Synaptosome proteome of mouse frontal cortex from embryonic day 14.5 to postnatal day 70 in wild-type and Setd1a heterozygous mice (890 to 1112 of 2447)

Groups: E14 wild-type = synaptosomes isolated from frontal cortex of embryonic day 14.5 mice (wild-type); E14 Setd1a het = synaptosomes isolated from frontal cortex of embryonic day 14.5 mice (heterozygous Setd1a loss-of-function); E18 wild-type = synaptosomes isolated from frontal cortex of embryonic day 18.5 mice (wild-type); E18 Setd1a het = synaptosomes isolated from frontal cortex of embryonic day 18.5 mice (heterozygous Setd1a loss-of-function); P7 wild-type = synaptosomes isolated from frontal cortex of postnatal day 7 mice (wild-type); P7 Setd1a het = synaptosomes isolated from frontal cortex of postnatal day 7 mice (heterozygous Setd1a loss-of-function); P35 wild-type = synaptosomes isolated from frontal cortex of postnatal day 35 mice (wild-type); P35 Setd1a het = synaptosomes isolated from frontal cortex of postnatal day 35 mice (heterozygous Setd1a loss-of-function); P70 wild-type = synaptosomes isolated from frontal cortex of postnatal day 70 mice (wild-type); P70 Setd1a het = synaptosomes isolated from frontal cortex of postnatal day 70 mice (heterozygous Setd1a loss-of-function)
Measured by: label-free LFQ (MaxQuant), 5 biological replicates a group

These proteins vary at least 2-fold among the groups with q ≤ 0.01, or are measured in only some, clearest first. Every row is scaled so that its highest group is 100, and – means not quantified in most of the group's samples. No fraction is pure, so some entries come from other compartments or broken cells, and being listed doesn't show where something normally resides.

Gene	Name	E14 wild-type	E14 Setd1a het	E18 wild-type	E18 Setd1a het	P7 wild-type	P7 Setd1a het	P35 wild-type	P35 Setd1a het	P70 wild-type	P70 Setd1a het
Prkar2a	cAMP-dependent protein kinase type II-alpha regulatory subunit	30	29	37	43	49	54	74	82	100	93
Coro2b	Coronin-2B	43	39	36	29	34	30	87	82	91	100
Rps4x	Small ribosomal subunit protein eS4	99	100	79	75	41	46	24	24	22	24
Tubb3	Tubulin beta-3 chain	40	26	69	74	100	94	28	24	30	35
Mex3a	Mex3 RNA binding family member A	88	100	36	29	3	7	–	–	–	–
Asah1	Acid ceramidase	28	36	25	19	22	15	44	44	100	75
Gkap1	G kinase-anchoring protein 1	100	84	34	38	15	10	–	–	–	–
Atp5pb	ATP synthase peripheral stalk subunit b, mitochondrial	26	29	29	21	24	28	94	89	99	100
Stoml2	Stomatin-like protein 2, mitochondrial	100	98	54	47	27	21	37	32	24	28
Mdk	Midkine	100	87	9	7	–	–	–	–	–	–
Epdr1	Mammalian ependymin-related protein 1	15	13	–	10	12	13	78	69	100	83
Pgm1	Phosphoglucomutase-1	22	30	26	45	35	38	77	77	94	100
Sec23ip	SEC23-interacting protein	100	85	47	62	26	26	18	20	16	16
Ddx1	ATP-dependent RNA helicase DDX1	85	100	78	94	40	43	24	28	34	29
Snx16	Sorting nexin-16	38	26	68	82	75	100	22	20	21	21
Agl	Glycogen debranching enzyme	16	18	21	17	28	23	58	73	80	100
Wbp2	WW domain-binding protein 2	24	26	28	30	37	62	83	96	100	99
Acox1	Peroxisomal acyl-coenzyme A oxidase 1	52	59	100	60	99	70	18	19	18	19
Tmem30a	Cell cycle control protein 50A	22	26	40	39	45	61	94	94	100	94
Sorbs2	Sorbin and SH3 domain-containing protein 2	42	42	31	27	18	19	100	74	58	50
Rab3gap1	Rab3 GTPase-activating protein catalytic subunit	19	22	24	18	24	26	76	91	100	85
Rpl10/Rpl10l	Large ribosomal subunit protein uL16	96	100	70	71	40	41	17	16	25	24
Dynll2	Dynein light chain 2, cytoplasmic	10	13	13	17	16	21	78	98	76	100
Bphl	Serine hydrolase BPHL	20	24	28	24	23	19	84	79	100	88
Ndufb11	NADH dehydrogenase [ubiquinone] 1 beta subcomplex subunit 11, mitochondrial	22	36	12	19	17	15	86	83	96	100
Sptbn4	Spectrin beta chain	22	16	33	34	44	45	81	81	100	79
Ndufb6	NADH dehydrogenase [ubiquinone] 1 beta subcomplex subunit 6	29	35	37	22	35	41	100	91	93	99
Gad2	Glutamate decarboxylase 2	–	–	–	–	9	10	65	63	94	100
Hk2	Hexokinase-2	53	100	9	11	–	–	–	–	–	–
Rpl23a	Large ribosomal subunit protein uL23	80	100	47	56	25	35	20	25	19	21
Txndc12	Thioredoxin domain-containing protein 12	89	100	83	93	55	52	30	32	27	27
Khdrbs1	KH domain-containing, RNA-binding, signal transduction-associated protein 1	51	60	100	86	15	28	10	10	8	9
Ak4	Adenylate kinase 4, mitochondrial	16	15	12	–	–	14	39	47	95	100
Rtcb	RNA-splicing ligase RtcB homolog	94	100	77	93	41	43	31	33	36	34
Rasal1	RasGAP-activating-like protein 1	–	–	–	–	27	24	97	91	91	100
Emd	Emerin	93	100	79	75	52	59	22	24	28	22
Cdkn1b	Cyclin-dependent kinase inhibitor 1B	68	64	81	100	18	16	–	–	–	14
Rpl22l1	Ribosomal protein eL22-like 1	100	97	38	25	27	21	9	10	12	23
Nherf1	Na(+)/H(+) exchange regulatory cofactor NHE-RF1	19	22	29	26	30	34	87	99	100	98
Abracl	Costars family protein ABRACL	75	58	64	100	33	26	14	13	14	14
Pals2	Protein PALS2	28	32	38	41	66	75	93	100	98	86
Mfn1	Mitofusin-1	100	71	27	20	19	18	12	12	10	13
Fam171a2	Protein FAM171A2	51	55	100	86	56	59	26	26	32	29
Dchs1	Protocadherin-16	77	100	49	46	9	10	–	–	–	–
Hnrnpu	Heterogeneous nuclear ribonucleoprotein U	100	98	90	89	61	52	25	27	27	30
Gucy1b1	Guanylate cyclase soluble subunit beta-1	17	–	42	56	100	94	88	73	97	95
Cemip2	Cell surface hyaluronidase	96	100	54	39	14	–	–	–	–	–
Vangl2	Vang-like protein 2	87	100	58	45	15	18	–	–	–	–
Mvd	Diphosphomevalonate decarboxylase	32	28	62	77	100	83	–	12	–	–
Carm1	Histone-arginine methyltransferase CARM1	100	94	91	96	50	59	25	23	21	26
Apoo	MICOS complex subunit Mic26	29	30	34	26	35	34	95	86	100	99
Abhd6	Monoacylglycerol lipase ABHD6	20	22	24	24	40	45	99	100	80	81
Vdac1	Non-selective voltage-gated ion channel VDAC1	35	29	37	28	35	33	95	94	100	90
Lsm2	U6 snRNA-associated Sm-like protein LSm2	43	31	100	47	13	11	–	9	–	7
Gap43	Neuromodulin	21	26	59	61	82	100	93	90	62	65
Mrpl11	Large ribosomal subunit protein uL11m	69	100	73	34	39	53	21	20	17	19
Map2k4	Dual specificity mitogen-activated protein kinase kinase 4	31	28	43	46	81	70	92	90	88	100
Prkacb	cAMP-dependent protein kinase catalytic subunit beta	29	21	50	58	100	95	80	87	77	75
Abcd3	ATP-binding cassette sub-family D member 3	84	81	74	60	100	82	34	30	29	29
Ptprd	Receptor-type tyrosine-protein phosphatase delta	24	30	53	42	77	76	100	91	84	79
Hmgb3	High mobility group protein B3	76	72	98	100	40	32	16	21	18	18
Prkar1b	cAMP-dependent protein kinase type I-beta regulatory subunit	20	27	23	34	51	60	94	100	91	88
Tpm4	Tropomyosin alpha-4 chain	63	97	34	100	21	23	17	16	13	11
Tf	Serotransferrin	75	74	71	100	30	33	22	25	24	19
Abr	Active breakpoint cluster region-related protein	26	23	41	32	73	62	98	92	96	100
Gnal	Guanine nucleotide-binding protein G(olf) subunit alpha	–	–	16	24	16	12	75	81	90	100
Lars1	Leucine--tRNA ligase, cytoplasmic	100	88	83	91	79	75	33	29	32	29
Pip4k2c	Phosphatidylinositol 5-phosphate 4-kinase type-2 gamma	–	–	–	–	21	14	59	53	83	100
Ndufs5	NADH dehydrogenase [ubiquinone] iron-sulfur protein 5	25	25	25	23	24	25	68	100	70	96
Tagln2	Transgelin-2	74	100	83	95	55	68	21	23	21	21
Cdh2	Cadherin-2	89	100	82	62	37	34	41	34	34	33
Hspa13	Heat shock 70 kDa protein 13	65	100	60	50	52	44	20	19	18	17
Wdr47	WD repeat-containing protein 47	27	22	66	58	95	100	54	55	50	56
Cep170	Centrosomal protein of 170 kDa	60	54	87	99	88	100	33	32	29	31
Bcas1	Breast carcinoma-amplified sequence 1 homolog	–	–	–	–	15	10	99	100	82	84
Ak5	Adenylate kinase isoenzyme 5	–	–	16	–	66	60	100	74	73	78
Efnb2	Ephrin-B2	72	56	100	81	46	29	23	27	14	15
Ptpn1	Tyrosine-protein phosphatase non-receptor type 1	100	81	66	61	48	45	22	20	20	19
Stx5	Syntaxin-5	100	89	83	50	67	46	29	26	24	19
Pfkl	ATP-dependent 6-phosphofructokinase, liver type	41	42	32	39	29	29	72	70	91	100
Ptprz1	Receptor-type tyrosine-protein phosphatase zeta	25	28	41	35	58	60	100	96	99	93
Arpc1a	Actin-related protein 2/3 complex subunit 1A	40	33	50	48	83	82	87	92	100	90
Nrn1	Neuritin	–	–	7	–	7	–	67	78	100	69
Cnot3	CCR4-NOT transcription complex subunit 3	95	100	40	54	20	18	–	–	–	13
Ndufs1	NADH-ubiquinone oxidoreductase 75 kDa subunit, mitochondrial	31	36	38	29	32	32	84	90	95	100
Fsd1l	FSD1-like protein	66	63	76	90	88	100	19	23	22	23
Eef1g	Elongation factor 1-gamma	100	97	59	55	47	48	32	32	34	33
Arpc5l	Actin-related protein 2/3 complex subunit 5-like protein	30	30	30	31	41	34	96	96	100	93
Adgrb1	Adhesion G protein-coupled receptor B1	24	29	35	36	55	74	95	100	85	71
Nln	Neurolysin, mitochondrial	29	24	51	51	82	100	41	46	30	34
Ndufb4	NADH dehydrogenase [ubiquinone] 1 beta subcomplex subunit 4	33	38	38	29	34	34	90	89	100	88
Gpm6b	Neuronal membrane glycoprotein M6-b	20	21	21	26	33	32	84	98	93	100
Hsdl1	Inactive hydroxysteroid dehydrogenase-like protein 1	81	92	100	80	55	57	28	30	27	32
Parp1	Poly [ADP-ribose] polymerase 1	90	71	100	71	16	16	10	8	–	–
Poldip2	Polymerase delta-interacting protein 2	99	100	81	40	40	41	27	25	25	26
Entpd2	Ectonucleoside triphosphate diphosphohydrolase 2	–	–	15	13	–	19	69	51	51	100
Shtn1	Shootin-1	37	21	100	75	73	91	13	–	14	15
Sf3a1	Splicing factor 3A subunit 1	100	82	69	88	17	14	11	13	–	13
Ndufb7	NADH dehydrogenase [ubiquinone] 1 beta subcomplex subunit 7	32	34	33	25	31	35	99	92	100	98
Arhgap23	Rho GTPase-activating protein 23	12	–	30	28	100	83	48	45	40	42
Anxa2	Annexin A2	69	91	100	96	32	24	13	12	12	12
Atp6v1f	V-type proton ATPase subunit F	–	–	–	–	15	18	100	97	65	83
Hspa2	Heat shock-related 70 kDa protein 2	–	–	–	–	20	17	100	71	78	78
Arpc3	Actin-related protein 2/3 complex subunit 3	28	18	41	31	77	80	80	77	100	97
Rps27a	Ubiquitin-ribosomal protein eS31 fusion protein	100	92	71	73	54	64	34	31	29	27
Slc3a2	Amino acid transporter heavy chain SLC3A2	33	33	41	34	46	40	80	85	90	100
Rap2b	Ras-related protein Rap-2b	15	20	18	22	22	24	93	66	98	100
Abcb7	Iron-sulfur clusters transporter ABCB7, mitochondrial	91	100	36	35	14	14	34	34	48	58
Hnrnph3	Heterogeneous nuclear ribonucleoprotein H3	97	72	100	32	17	16	17	9	–	7
Ndufs8	NADH dehydrogenase [ubiquinone] iron-sulfur protein 8, mitochondrial	32	38	33	30	37	33	94	83	97	100
Lamtor3	Ragulator complex protein LAMTOR3	77	82	100	84	56	44	35	32	37	27
Lpgat1	Acyl-CoA:lysophosphatidylglycerol acyltransferase 1	25	25	29	31	41	42	86	100	96	85
Cspg4	Chondroitin sulfate proteoglycan 4	19	23	44	45	100	97	29	25	21	25
Mthfd1l	Monofunctional C1-tetrahydrofolate synthase, mitochondrial	64	72	36	27	38	30	88	100	80	91
Csde1	Cold shock domain-containing protein E1	93	100	73	74	58	66	35	36	33	32
Nap1l4	Nucleosome assembly protein 1-like 4	100	87	80	99	69	73	35	34	34	36
Cox6b1	Cytochrome c oxidase subunit 6B1	29	28	37	29	38	41	99	100	84	83
Gabra3	Gamma-aminobutyric acid receptor subunit alpha-3	19	22	65	55	87	100	46	48	45	45
Syngr3	Synaptogyrin-3	–	–	14	11	–	30	74	75	73	100
Slc25a3	Solute carrier family 25 member 3	39	45	38	30	34	30	84	76	100	97
Elavl1	ELAV-like protein 1	91	100	68	59	26	19	22	20	16	17
Cdk5r2	Cyclin-dependent kinase 5 activator 2	–	–	18	–	49	66	95	100	91	80
Kctd12	BTB/POZ domain-containing protein KCTD12	24	23	90	95	100	77	51	52	53	56
RtcA	RNA 3'-terminal phosphate cyclase	90	71	90	100	87	93	24	26	24	24
Ndufa10	NADH dehydrogenase [ubiquinone] 1 alpha subcomplex subunit 10, mitochondrial	34	37	36	29	32	34	89	85	100	99
Tmpo	Lamina-associated polypeptide 2, isoforms beta/delta/epsilon/gamma	93	100	63	53	10	8	7	10	6	8
Pak1	Serine/threonine-protein kinase PAK 1	35	34	43	52	43	50	90	87	91	100
Ppp1r9b	Neurabin-2	30	35	53	51	74	82	94	100	89	84
Oga	Protein O-GlcNAcase	84	64	85	100	99	96	26	25	32	30
Ndufc2	NADH dehydrogenase [ubiquinone] 1 subunit C2	29	31	35	30	32	35	77	100	98	97
Acaa1a/Acaa1b	3-ketoacyl-CoA thiolase A, peroxisomal	88	100	85	65	59	57	30	33	32	34
Tpd52	Tumor protein D52	–	–	26	25	67	58	100	98	86	100
Zc3h7b	Zinc finger CCCH type containing 7B	100	87	55	51	38	37	21	–	22	18
Rftn2	Raftlin-2	19	–	23	26	29	–	84	100	74	81
Lxn	Latexin	21	26	28	37	86	84	91	96	96	100
Pc	Pyruvate carboxylase, mitochondrial	30	30	42	33	35	33	72	78	89	100
Gsto1	Glutathione S-transferase omega-1	25	26	46	76	74	100	37	38	29	31
Tpt1	Translationally-controlled tumor protein	89	100	71	66	61	58	34	35	31	33
Rpl15	Large ribosomal subunit protein eL15	93	100	72	81	42	45	29	25	27	29
Hsd17b4	Peroxisomal multifunctional enzyme type 2	100	98	74	66	52	55	35	38	33	35
Hbb-b1	Hemoglobin subunit beta-1	19	22	29	48	16	15	67	50	100	72
Hpca	Neuron-specific calcium-binding protein hippocalcin	–	–	–	–	10	18	82	100	60	56
Agrn	Agrin	100	85	84	71	72	94	26	22	33	20
Nrp2	Neuropilin-2	40	65	100	75	18	23	–	–	11	13
Irgq	Immunity-related GTPase family Q protein	28	25	38	52	85	100	32	31	26	22
Scfd1	Sec1 family domain-containing protein 1	91	100	71	72	47	39	27	28	29	28
Pdxp	Chronophin	31	28	48	61	59	58	91	88	97	100
Ufm1	Ubiquitin-fold modifier 1	90	87	80	76	94	100	44	27	26	26
Opa1	Dynamin-like GTPase OPA1, mitochondrial	32	33	41	33	40	45	96	98	97	100
Prep	Prolyl endopeptidase	57	53	53	72	100	100	41	41	31	33
Septin7	Septin-7	42	47	48	47	37	39	86	77	100	96
Kpna2	Importin subunit alpha-1	100	99	22	23	17	14	–	–	–	–
Insr	Insulin receptor	100	87	89	61	34	37	27	25	24	26
Pum2	Pumilio homolog 2	100	87	40	59	19	25	27	19	–	29
Rps15a	Small ribosomal subunit protein uS8	99	100	64	84	40	49	25	27	29	30
Cpne3	Copine-3	92	100	44	45	14	14	–	–	–	–
Aldh6a1	Methylmalonate-semialdehyde/malonate-semialdehyde dehydrogenase [acylating], mitochondrial	41	39	53	43	35	30	87	77	100	86
Rplp1	Large ribosomal subunit protein P1	70	100	67	83	48	35	31	26	21	17
Ecpas	Proteasome adapter and scaffold protein ECM29	99	100	45	65	82	90	29	27	24	25
Armc6	Armadillo repeat-containing protein 6	28	26	70	73	100	94	20	18	21	20
Trim46	Tripartite motif-containing protein 46	34	25	88	100	98	86	30	31	25	25
Rps21	Small ribosomal subunit protein eS21	96	100	65	50	38	28	13	16	15	17
Kif21a	Kinesin-like protein KIF21A	51	46	35	38	36	32	79	69	92	100
Cpne5	Copine-5	–	21	27	20	90	88	100	70	99	100
Srrm2	Serine/arginine repetitive matrix protein 2	100	85	26	69	18	18	–	25	–	16
Fmnl2	Formin-like protein 2	83	81	100	67	20	21	26	15	18	13
Flot1	Flotillin-1	34	45	49	42	50	54	91	99	98	100
Prmt8	Protein arginine N-methyltransferase 8	–	–	20	–	32	41	86	100	72	74
Nipsnap2	Protein NipSnap homolog 2	43	39	42	35	29	35	83	84	100	96
Grhpr	Glyoxylate reductase/hydroxypyruvate reductase	26	31	25	26	26	24	60	78	100	98
Rap2a	Ras-related protein Rap-2a	17	16	28	29	46	45	87	86	100	100
Rdh11	Retinol dehydrogenase 11	58	55	79	64	88	100	30	33	32	28
Mapk1	Mitogen-activated protein kinase 1	37	34	41	47	50	51	81	80	91	100
Lactb	Serine beta-lactamase-like protein LACTB, mitochondrial	24	23	27	24	33	27	69	68	78	100
Adh5	Alcohol dehydrogenase class-3	91	75	83	100	74	62	36	31	34	34
Elp2	Elongator complex protein 2	100	71	57	58	32	36	29	–	9	10
Acaca	Acetyl-CoA carboxylase 1	75	70	69	84	100	98	33	37	31	37
Pdha1	Pyruvate dehydrogenase E1 component subunit alpha, somatic form, mitochondrial	32	33	41	32	54	46	100	84	93	94
Sec24b	SEC24 homolog B, COPII coat complex component	100	89	84	89	53	50	32	39	33	30
Hars2	Histidine--tRNA ligase, mitochondrial	79	100	40	34	25	23	22	25	22	21
Rab15	Ras-related protein Rab-15	–	–	–	–	17	–	75	83	100	87
Pygb	Glycogen phosphorylase, brain form	33	30	32	35	51	48	71	76	97	100
Hnrnpl	Heterogeneous nuclear ribonucleoprotein L	44	51	100	82	27	26	18	23	7	9
Atp2a2	Sarcoplasmic/endoplasmic reticulum calcium ATPase 2	35	35	39	33	54	59	75	76	100	99
Dlst	Dihydrolipoyllysine-residue succinyltransferase component of 2-oxoglutarate dehydrogenase complex, mitochondrial	34	45	38	32	29	34	74	91	93	100
Gba1	Lysosomal acid glucosylceramidase	85	77	100	91	51	45	29	22	25	24
Synj2bp	Synaptojanin-2-binding protein	32	26	21	26	18	20	86	83	100	91
Ndufb9	NADH dehydrogenase [ubiquinone] 1 beta subcomplex subunit 9	29	29	33	25	33	33	77	90	100	95
Ggt7	Glutathione hydrolase 7	23	23	24	38	50	49	84	100	91	86
Shroom2	Protein Shroom2	21	19	32	36	100	98	43	46	39	42
Pkm	Pyruvate kinase PKM	73	73	51	53	41	38	87	86	100	100
Pgd	6-phosphogluconate dehydrogenase, decarboxylating	86	87	75	100	75	80	37	35	32	38
Eno1	Alpha-enolase	46	47	36	44	45	44	92	82	96	100
Tdrkh	Tudor and KH domain-containing protein	90	100	86	58	51	44	37	34	25	29
Eef1b	Elongation factor 1-beta	100	97	62	67	53	48	35	38	32	30
Tenm2	Teneurin-2	44	34	100	76	73	74	22	22	23	20
Akr1b8	Aldose reductase-related protein 2	–	12	–	–	20	25	81	59	100	74
Ndufa11	NADH dehydrogenase [ubiquinone] 1 alpha subcomplex subunit 11	35	33	36	28	40	38	88	86	94	100
Prdx3	Thioredoxin-dependent peroxide reductase, mitochondrial	36	34	41	31	54	49	96	96	95	100
Nrdc	Nardilysin	100	70	57	88	81	96	25	26	25	22
Bsg	Basigin	34	40	36	31	44	40	91	96	100	83
Csnk1e	Casein kinase I isoform epsilon	73	87	99	79	59	100	33	33	30	27
Eif4a1	Eukaryotic initiation factor 4A-I	93	100	82	82	48	67	18	23	18	23
Dld	Dihydrolipoyl dehydrogenase, mitochondrial	36	35	40	32	36	39	81	85	91	100
Acp2	Lysosomal acid phosphatase	96	93	53	100	40	37	27	27	22	19
Hba	Hemoglobin subunit alpha	21	21	28	44	18	15	64	45	100	76
Msn	Moesin	100	90	52	52	23	17	9	16	8	16
Mblac2	Acyl-coenzyme A thioesterase MBLAC2	–	21	66	54	100	83	40	44	37	36
Iars2	Isoleucine--tRNA ligase, mitochondrial	46	40	38	27	27	25	87	80	100	97
Tecpr1	Tectonin beta-propeller repeat-containing protein 1	24	–	26	31	38	36	71	70	100	78
Armcx4	Armadillo repeat containing, X-linked 4	92	100	74	63	45	50	–	–	–	14
Pgk1	Phosphoglycerate kinase 1	41	39	35	37	36	37	82	76	90	100
Mpc2	Mitochondrial pyruvate carrier 2	17	26	26	24	51	47	90	75	98	100
Gdi1	Rab GDP dissociation inhibitor alpha	35	31	57	68	100	97	70	67	66	70
Ndufa8	NADH dehydrogenase [ubiquinone] 1 alpha subcomplex subunit 8	31	36	39	35	34	34	95	100	95	100
Calb2	Calretinin	–	8	30	47	25	38	71	100	55	71
Eif5a	Eukaryotic translation initiation factor 5A-1	97	89	77	77	100	81	26	24	28	27
G3bp2	Ras GTPase-activating protein-binding protein 2	100	92	86	94	59	61	32	25	32	29
Plppr3	Phospholipid phosphatase-related protein type 3	19	20	70	61	55	100	15	27	–	17
Llgl1	Lethal(2) giant larvae protein homolog 1	100	88	27	38	23	17	22	19	25	20
Sf3b3	Splicing factor 3B subunit 3	100	74	44	63	17	14	–	18	–	–
Ndufa4	Cytochrome c oxidase subunit NDUFA4	37	40	43	30	41	41	90	97	94	100
Prrc2c	Protein PRRC2C	100	96	60	69	34	38	21	22	27	20